**Serum phosphatidylcholines, sphingomyelins and acylcarnitines in lean, obese, gastric-bypass, fecal-transplant and antibiotic-treated rats**

Male Wistar rats were fed standard chow (lean) or a chow/high-fat choice diet that makes them obese. Obese rats were then left untreated, given Roux-en-Y gastric bypass surgery, or gavaged weekly with stool from bypass or lean donors. Lean, obese and bypass rats were also given an ampicillin, vancomycin, neomycin and metronidazole cocktail to deplete the gut microbiota. Serum was analysed with a targeted kit that measures phosphatidylcholines, sphingomyelins and acylcarnitines by summed composition.

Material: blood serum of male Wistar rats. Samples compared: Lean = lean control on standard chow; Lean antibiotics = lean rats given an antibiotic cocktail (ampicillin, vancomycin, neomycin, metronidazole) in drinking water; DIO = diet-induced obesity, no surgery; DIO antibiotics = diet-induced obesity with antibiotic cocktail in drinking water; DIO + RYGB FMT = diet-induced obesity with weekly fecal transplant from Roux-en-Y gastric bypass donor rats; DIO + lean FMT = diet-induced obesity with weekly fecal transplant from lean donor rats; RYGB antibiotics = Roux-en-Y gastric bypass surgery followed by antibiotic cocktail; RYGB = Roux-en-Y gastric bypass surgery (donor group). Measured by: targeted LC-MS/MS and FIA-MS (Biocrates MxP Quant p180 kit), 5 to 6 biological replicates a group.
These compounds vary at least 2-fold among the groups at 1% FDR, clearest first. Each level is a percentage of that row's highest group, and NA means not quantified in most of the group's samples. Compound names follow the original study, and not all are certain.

| Molecule | Lean | Lean antibiotics | DIO | DIO antibiotics | DIO + RYGB FMT | DIO + lean FMT | RYGB antibiotics | RYGB |
| --- | --- | --- | --- | --- | --- | --- | --- | --- |
| PC 30:0 | 10 | 9 | 59 | 67 | 60 | 64 | 96 | 100 |
| PC 32:2 | 9 | 10 | 38 | 46 | 44 | 50 | 100 | 90 |
| PC O-30:0 | 22 | 23 | 76 | 88 | 84 | 87 | 98 | 100 |
| PC 36:6 | 21 | 19 | 69 | 56 | 63 | 61 | 100 | 81 |
| LPC 14:0 | 24 | 24 | 56 | 71 | 71 | 71 | 100 | 88 |
| LPC 17:0 | 100 | 90 | 25 | 26 | 25 | 29 | 49 | 40 |
| PC 34:4 | 25 | 24 | 81 | 87 | 82 | 94 | 94 | 100 |
| CAR 12:0 | 26 | 27 | 84 | 100 | 82 | 91 | 37 | 47 |
| PC 32:3 | 29 | 29 | 63 | 59 | 55 | 61 | 100 | 96 |
| PC O-40:4 | 100 | 96 | 54 | 42 | 38 | 41 | 46 | 38 |
| SM with a 18:0 acyl chain | 33 | 34 | 85 | 100 | 100 | 89 | 56 | 50 |
| CAR 18:0 | 38 | 41 | 75 | 99 | 100 | 80 | 57 | 66 |
| SM with a 20:2 acyl chain | 97 | 100 | 24 | 30 | 25 | 20 | 16 | 21 |
| PC O-38:4 | 100 | 95 | 48 | 45 | 43 | 46 | 54 | 44 |
| PC 32:1 | 39 | 38 | 66 | 68 | 72 | 75 | 98 | 100 |
| SM 24:1;O3 | 100 | 100 | 69 | 82 | 86 | 73 | 52 | 46 |
| LPC 20:3 | 38 | 34 | 82 | 100 | 85 | 76 | 57 | 62 |
| SM with a 26:1 acyl chain | 95 | 100 | 64 | 70 | 89 | 75 | 52 | 46 |
| PC 36:1 | 50 | 51 | 96 | 98 | 94 | 97 | 85 | 100 |
| PC O-30:1 | 47 | 41 | 84 | 100 | 99 | 97 | 80 | 80 |
| PC 38:5 | 96 | 100 | 55 | 49 | 51 | 53 | 72 | 62 |
| SM with a 18:1 acyl chain | 48 | 52 | 92 | 100 | 99 | 87 | 57 | 58 |
| PC O-40:6 | 100 | 88 | 54 | 49 | 54 | 48 | 84 | 66 |
| PC O-34:2 | 78 | 78 | 43 | 46 | 42 | 50 | 100 | 79 |

Short-chain phosphatidylcholines such as PC 30:0 and PC 32:2 are low in both chow-fed lean groups and high in groups with high-fat diet access. By contrast, long-chain ether phosphatidylcholines like PC O-40:4 and PC O-38:4, along with the sphingomyelin with a 20:2 chain, peak in the lean groups. Among these varying lipids, antibiotic-treated rats broadly resemble their untreated counterparts, while sphingomyelins with 18:0 and 18:1 chains are lower after bypass than in the obese groups.